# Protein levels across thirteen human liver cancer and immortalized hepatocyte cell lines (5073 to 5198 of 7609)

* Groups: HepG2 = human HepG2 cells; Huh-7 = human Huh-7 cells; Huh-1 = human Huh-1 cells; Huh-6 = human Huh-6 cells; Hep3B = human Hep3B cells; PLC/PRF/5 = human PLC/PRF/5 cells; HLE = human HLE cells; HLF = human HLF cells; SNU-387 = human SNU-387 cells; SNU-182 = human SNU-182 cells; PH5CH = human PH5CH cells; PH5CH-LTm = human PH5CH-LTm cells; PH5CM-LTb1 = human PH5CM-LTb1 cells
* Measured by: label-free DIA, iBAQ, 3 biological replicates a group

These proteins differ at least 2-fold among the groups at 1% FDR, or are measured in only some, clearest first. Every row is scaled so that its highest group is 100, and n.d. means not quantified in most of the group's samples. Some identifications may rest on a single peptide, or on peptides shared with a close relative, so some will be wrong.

gene,accession,description,HepG2,Huh-7,Huh-1,Huh-6,Hep3B,PLC/PRF/5,HLE,HLF,SNU-387,SNU-182,PH5CH,PH5CH-LTm,PH5CM-LTb1
CADM1,Q9BY67,Cell adhesion molecule 1,81,18,n.d.,60,n.d.,n.d.,65,49,65,100,20,34,22
DQX1,Q8TE96,ATP-dependent RNA helicase homolog DQX1,100,n.d.,n.d.,23,n.d.,n.d.,n.d.,n.d.,n.d.,n.d.,n.d.,13,n.d.
KDM4B,O94953,Lysine-specific demethylase 4B,74,100,54,100,90,29,27,22,38,65,37,23,26
CTU1,Q7Z7A3,Cytoplasmic tRNA 2-thiolation protein 1,37,45,100,26,25,44,41,55,24,26,28,38,33
CLPX,O76031,"ATP-dependent clpX-like chaperone, mitochondrial",61,66,100,76,69,62,42,33,41,51,46,59,64
RYR3,Q15413,Ryanodine receptor 3,34,38,25,29,34,34,46,41,66,69,71,91,100
DNAH8,Q96JB1,Dynein axonemal heavy chain 8,51,66,45,41,61,31,34,38,100,40,66,45,73
ZNF516,Q92618,Zinc finger protein 516,44,100,18,41,46,14,14,10,3,15,n.d.,24,n.d.
STK24,Q9Y6E0,Serine/threonine-protein kinase 24,46,58,52,85,100,71,42,51,96,54,69,70,75
IFT56,A0AVF1,Intraflagellar transport protein 56,n.d.,21,n.d.,31,n.d.,n.d.,74,100,84,58,76,74,43
TMEM135,Q86UB9,Transmembrane protein 135,64,51,36,100,55,63,26,n.d.,n.d.,n.d.,n.d.,n.d.,n.d.
NDRG4,Q9ULP0,Protein NDRG4,n.d.,100,n.d.,7,n.d.,29,50,n.d.,n.d.,n.d.,33,n.d.,4
ACTA2,P62736,"Actin, aortic smooth muscle",43,50,40,58,62,42,44,53,62,100,49,19,18
ALG11,Q2TAA5,"GDP-Man:Man(3)GlcNAc(2)-PP-Dol alpha-1,2-mannosyltransferase",83,57,17,43,27,100,23,27,35,72,32,24,8
SMAP2,Q8WU79,Stromal membrane-associated protein 2,86,100,59,44,47,58,64,60,76,33,55,60,69
TSPAN9,O75954,Tetraspanin-9,100,81,25,73,31,11,52,29,41,64,48,n.d.,n.d.
SNED1,Q8TER0,"Sushi, nidogen and EGF-like domain-containing protein 1",77,59,100,94,49,100,51,68,43,71,30,27,18
ELF1,P32519,ETS-related transcription factor Elf-1,100,82,42,77,99,43,35,24,54,32,43,63,66
CLIP2,Q9UDT6,CAP-Gly domain-containing linker protein 2,48,99,80,32,66,94,36,32,100,41,39,28,19
IKBKG,Q9Y6K9,NF-kappa-B essential modulator,31,36,69,45,61,55,65,48,100,43,76,81,84
HGSNAT,Q68CP4,Heparan-alpha-glucosaminide N-acetyltransferase,19,74,11,42,55,100,12,15,29,41,44,40,42
KANSL2,Q9H9L4,KAT8 regulatory NSL complex subunit 2,16,17,14,11,35,7,24,13,17,n.d.,35,100,33
PTPN1,P18031,Tyrosine-protein phosphatase non-receptor type 1,61,38,52,41,27,38,43,69,51,100,70,58,53
NHLRC2,Q8NBF2,NHL repeat-containing protein 2,53,45,61,35,49,72,80,87,100,57,78,65,78
CABIN1,Q9Y6J0,Calcineurin-binding protein cabin-1,65,88,62,68,53,100,30,37,26,12,44,29,32
COQ4,Q9Y3A0,"Ubiquinone biosynthesis protein COQ4 homolog, mitochondrial",50,46,61,100,38,23,28,30,71,n.d.,33,80,64
USH1C,Q9Y6N9,Harmonin,25,33,100,32,32,69,33,48,15,29,n.d.,n.d.,8
ACBD6,Q9BR61,Acyl-CoA-binding domain-containing protein 6,29,36,45,73,66,46,66,61,59,44,100,88,94
AFG2B,Q9BVQ7,ATPase family gene 2 protein homolog B,78,43,100,77,36,47,41,43,51,71,65,72,73
SCAMP4,Q969E2,Secretory carrier-associated membrane protein 4,53,87,76,26,100,53,44,46,93,52,72,69,80
TOPBP1,Q92547,DNA topoisomerase 2-binding protein 1,14,57,75,76,53,45,60,51,30,47,100,86,99
RBBP9,O75884,Serine hydrolase RBBP9,100,39,31,28,25,31,31,73,19,32,21,25,21
UBOX5,O94941,RING finger protein 37,23,65,12,100,28,n.d.,68,58,43,49,60,55,39
UBAC1,Q9BSL1,Ubiquitin-associated domain-containing protein 1,15,66,31,95,46,26,59,26,74,37,64,97,100
HIVEP1,P15822,Zinc finger protein 40,20,n.d.,n.d.,n.d.,n.d.,n.d.,6,20,19,100,64,34,33
IFT88,Q13099,Intraflagellar transport protein 88 homolog,n.d.,n.d.,n.d.,11,n.d.,n.d.,99,100,75,49,18,n.d.,n.d.
DNAJB9,Q9UBS3,DnaJ homolog subfamily B member 9,70,72,n.d.,15,26,100,n.d.,n.d.,26,51,n.d.,n.d.,n.d.
SLC39A10,Q9ULF5,Zinc transporter ZIP10,69,32,29,32,42,52,67,75,68,100,69,65,81
RMI1,Q9H9A7,RecQ-mediated genome instability protein 1,26,63,43,66,77,21,95,100,73,43,74,97,84
ATP5F1D,P30049,"ATP synthase F(1) complex subunit delta, mitochondrial",24,65,29,17,81,23,61,19,100,54,58,98,92
MEPCE,Q7L2J0,7SK snRNA methylphosphate capping enzyme,53,57,93,36,77,62,37,45,35,54,100,83,68
ELP2,Q6IA86,Elongator complex protein 2,100,89,72,71,71,67,81,96,55,39,47,41,39
TMPO,P42167,"Lamina-associated polypeptide 2, isoforms beta/gamma",38,89,95,67,88,78,95,77,65,50,90,100,95
GNPDA1,P46926,Glucosamine-6-phosphate deaminase 1,48,29,67,87,46,79,100,62,43,61,38,59,65
ACP1,P24666,Low molecular weight phosphotyrosine protein phosphatase,100,51,69,32,58,76,67,45,57,94,37,43,39
AKAP13,Q12802,A-kinase anchor protein 13,33,100,48,57,72,80,50,49,49,75,77,47,41
SNX6,Q9UNH7,Sorting nexin-6,69,35,57,32,34,66,100,64,95,71,51,74,76
DDX51,Q8N8A6,ATP-dependent RNA helicase DDX51,52,40,100,86,46,42,65,52,30,45,58,62,64
COA8,Q96IL0,Cytochrome c oxidase assembly factor 8,18,n.d.,55,32,n.d.,n.d.,n.d.,n.d.,n.d.,100,10,n.d.,n.d.
ACLY,P53396,ATP-citrate synthase,32,54,39,33,51,43,47,100,22,74,39,37,41
ARMC1,Q9NVT9,Armadillo repeat-containing protein 1,100,100,70,84,35,53,79,64,39,100,92,67,92
DIPK1A,Q5T7M9,Divergent protein kinase domain 1A,55,25,56,n.d.,32,100,n.d.,n.d.,84,19,n.d.,n.d.,n.d.
ORC6,Q9Y5N6,Origin recognition complex subunit 6,38,41,47,50,27,27,58,43,34,38,61,93,100
UBXN2B,Q14CS0,UBX domain-containing protein 2B,21,45,n.d.,12,n.d.,15,64,23,32,17,47,71,100
ARMC5,Q96C12,Armadillo repeat-containing protein 5,32,27,9,30,30,29,48,62,26,100,73,35,49
MRPS9,P82933,Small ribosomal subunit protein uS9m,100,52,74,81,41,56,46,45,33,55,67,74,91
CDC42EP3,Q9UKI2,Cdc42 effector protein 3,n.d.,n.d.,n.d.,8,n.d.,n.d.,12,14,65,100,47,14,19
MYO9B,Q13459,Unconventional myosin-IXb,29,67,35,37,48,25,56,69,100,59,64,71,61
VPS35L,Q7Z3J2,VPS35 endosomal protein-sorting factor-like,n.d.,22,12,58,n.d.,n.d.,7,67,100,63,56,43,44
RABGAP1,Q9Y3P9,Rab GTPase-activating protein 1,66,69,55,34,49,67,68,65,59,100,86,96,87
ATP6V1C1,P21283,V-type proton ATPase subunit C 1,41,61,63,44,67,45,59,45,36,33,68,87,100
GPC6,Q9Y625,Glypican-6,100,77,61,67,88,81,11,19,n.d.,60,8,n.d.,n.d.
WASHC3,Q9Y3C0,WASH complex subunit 3,62,69,74,64,49,100,67,75,31,63,44,10,13
HEXIM1,O94992,Protein HEXIM1,90,82,84,55,100,69,47,46,40,45,74,85,82
MRPS5,P82675,Small ribosomal subunit protein uS5m,100,39,71,66,42,53,49,47,35,57,47,44,58
ZCCHC10,Q8TBK6,Zinc finger CCHC domain-containing protein 10,59,37,27,43,46,44,49,49,45,41,52,88,100
SETDB1,Q15047,Histone-lysine N-methyltransferase SETDB1,23,31,53,81,100,32,53,68,21,48,61,58,38
ANKRD46,Q86W74,Ankyrin repeat domain-containing protein 46,59,100,40,59,56,n.d.,13,21,n.d.,67,40,78,93
CTBP1,Q13363,C-terminal-binding protein 1,69,73,45,47,100,42,53,67,39,45,49,44,38
PGM5,Q15124,Phosphoglucomutase-like protein 5,n.d.,n.d.,n.d.,98,11,n.d.,n.d.,18,n.d.,100,n.d.,n.d.,n.d.
KCTD10,Q9H3F6,BTB/POZ domain-containing adapter for CUL3-mediated RhoA degradation protein 3,14,28,57,100,52,36,37,86,51,80,88,60,93
RAB21,Q9UL25,Ras-related protein Rab-21,64,78,84,76,53,87,55,64,58,100,55,41,46
METTL9,Q9H1A3,Protein-L-histidine N-pros-methyltransferase,100,54,43,33,90,99,75,73,39,43,56,50,41
EVI5,O60447,Ecotropic viral integration site 5 protein homolog,n.d.,45,28,7,n.d.,34,42,24,100,14,11,13,13
STAT5B,P51692,Signal transducer and activator of transcription 5B,100,41,50,57,41,61,25,41,34,76,21,20,26
FAF2,Q96CS3,FAS-associated factor 2,33,61,39,52,48,46,71,55,50,100,52,46,46
GIT2,Q14161,ARF GTPase-activating protein GIT2,57,57,33,54,66,42,71,77,98,73,67,94,100
PGC,P20142,Gastricsin,100,n.d.,n.d.,24,8,n.d.,n.d.,n.d.,n.d.,n.d.,n.d.,n.d.,n.d.
PEX10,O60683,Peroxisome biogenesis factor 10,16,44,13,51,66,60,50,23,79,100,21,n.d.,n.d.
USO1,O60763,General vesicular transport factor p115,73,72,57,51,43,100,42,56,65,94,42,55,44
TNIP1,Q15025,TNFAIP3-interacting protein 1,14,25,63,39,15,41,44,35,50,20,100,79,98
NUB1,Q9Y5A7,NEDD8 ultimate buster 1,42,71,86,76,29,65,21,41,100,45,35,57,71
HSPBP1,Q9NZL4,Hsp70-binding protein 1,35,49,55,27,56,65,68,100,34,49,46,47,39
CEP131,Q9UPN4,Centrosomal protein of 131 kDa,35,26,34,38,47,25,100,51,46,20,22,35,29
PGRMC2,O15173,Membrane-associated progesterone receptor component 2,46,29,27,30,33,36,78,48,87,76,74,100,95
NAV3,Q8IVL0,Neuron navigator 3,19,42,n.d.,100,25,n.d.,51,39,74,20,62,62,40
MTG1,Q9BT17,Mitochondrial ribosome-associated GTPase 1,100,30,64,93,39,41,47,53,40,57,55,77,73
LRRC8C,Q8TDW0,Volume-regulated anion channel subunit LRRC8C,15,13,37,27,26,8,100,99,25,14,2,n.d.,n.d.
CYC1,P08574,"Cytochrome c1, heme protein, mitochondrial",64,41,100,48,52,30,61,31,25,62,61,61,73
NSFL1C,Q9UNZ2,NSFL1 cofactor p47,49,91,35,88,39,32,100,67,60,36,58,67,65
SMAGP,Q0VAQ4,Small cell adhesion glycoprotein,n.d.,16,100,n.d.,n.d.,5,n.d.,n.d.,54,n.d.,n.d.,n.d.,n.d.
SAE1,Q9UBE0,SUMO-activating enzyme subunit 1,84,81,82,44,97,95,84,90,67,100,57,56,52
RBMS3,Q6XE24,"RNA-binding motif, single-stranded-interacting protein 3",n.d.,n.d.,n.d.,n.d.,n.d.,n.d.,11,n.d.,100,5,n.d.,n.d.,n.d.
OARD1,Q9Y530,ADP-ribose glycohydrolase OARD1,73,45,32,79,73,100,60,65,31,68,38,48,48
PRCC,Q92733,Proline-rich protein PRCC,47,66,94,64,100,54,52,54,36,38,55,46,48
WDR55,Q9H6Y2,WD repeat-containing protein 55,70,49,66,70,60,63,100,73,37,67,71,45,49
IRF2BP2,Q7Z5L9,Interferon regulatory factor 2-binding protein 2,100,46,56,56,82,84,42,42,61,36,40,63,45
ROMO1,P60602,Reactive oxygen species modulator 1,100,54,82,45,77,92,80,68,23,45,26,46,42
SNX7,Q9UNH6,Sorting nexin-7,40,78,64,31,33,80,30,20,100,81,32,20,23
NUDC,Q9Y266,Nuclear migration protein nudC,82,82,45,100,77,65,85,81,66,48,54,40,35
MAP2K2,P36507,Dual specificity mitogen-activated protein kinase kinase 2,51,63,65,39,100,79,45,49,89,56,56,55,54
STX17,P56962,Syntaxin-17,43,41,25,56,39,45,27,17,100,51,32,48,53
AK2,P54819,"Adenylate kinase 2, mitochondrial",90,33,61,54,51,53,59,48,100,68,39,51,49
DUSP12,Q9UNI6,Dual specificity protein phosphatase 12,45,61,98,76,83,61,100,96,55,54,76,70,80
BUB3,O43684,Mitotic checkpoint protein BUB3,48,46,64,54,68,56,65,65,59,40,73,98,100
TRAF7,Q6Q0C0,E3 ubiquitin-protein ligase TRAF7,37,21,100,14,78,31,29,64,92,31,45,58,46
H1-2,P16403,Histone H1.2,75,50,32,40,53,41,17,37,69,30,83,100,81
ARL6IP4,Q66PJ3,ADP-ribosylation factor-like protein 6-interacting protein 4,100,60,24,64,44,71,47,80,62,66,91,79,59
MRPS31,Q92665,Small ribosomal subunit protein mS31,100,47,69,78,24,71,47,41,51,81,54,74,72
TSHZ3,Q63HK5,Teashirt homolog 3,n.d.,n.d.,n.d.,n.d.,4,n.d.,87,100,n.d.,4,n.d.,n.d.,n.d.
TPR,P12270,Nucleoprotein TPR,73,56,45,60,91,54,54,49,73,70,84,100,95
CPOX,P36551,"Oxygen-dependent coproporphyrinogen-III oxidase, mitochondrial",92,100,57,49,46,65,32,84,41,89,22,31,33
DAP3,P51398,Small ribosomal subunit protein mS29,100,48,78,70,46,59,50,57,42,50,54,69,75
JAK1,P23458,Tyrosine-protein kinase JAK1,10,15,18,7,8,19,35,25,12,8,6,76,100
DYNLL2,Q96FJ2,"Dynein light chain 2, cytoplasmic",85,100,62,88,60,37,47,25,96,90,69,36,47
ASB15,Q8WXK1,Ankyrin repeat and SOCS box protein 15,n.d.,15,n.d.,53,n.d.,n.d.,n.d.,n.d.,100,n.d.,n.d.,n.d.,n.d.
BOLA3,Q53S33,BolA-like protein 3,100,68,72,60,58,90,98,89,46,66,31,24,35
TRABD,Q9H4I3,TraB domain-containing protein,83,67,67,100,60,79,51,53,35,28,55,21,23
INTS7,Q9NVH2,Integrator complex subunit 7,41,47,46,34,42,49,57,60,100,29,49,44,49
RWDD1,Q9H446,RWD domain-containing protein 1,63,90,94,58,40,59,84,64,100,46,42,28,28
POR,P16435,NADPH--cytochrome P450 reductase,100,44,56,28,39,48,22,22,59,36,31,24,28
CHPF2,Q9P2E5,Chondroitin sulfate glucuronyltransferase,32,35,n.d.,9,20,35,16,34,100,67,46,67,63
PHKA2,P46019,"Phosphorylase b kinase regulatory subunit alpha, liver isoform",100,94,51,39,72,89,32,40,51,99,27,35,34
COP1,Q8NHY2,E3 ubiquitin-protein ligase COP1,27,30,18,100,33,31,30,34,30,33,14,58,45
NR2F1,P10589,COUP transcription factor 1,53,64,19,28,43,52,26,46,26,42,96,100,68
FAM53C,Q9NYF3,Protein FAM53C,29,57,n.d.,31,17,n.d.,n.d.,n.d.,79,n.d.,48,n.d.,100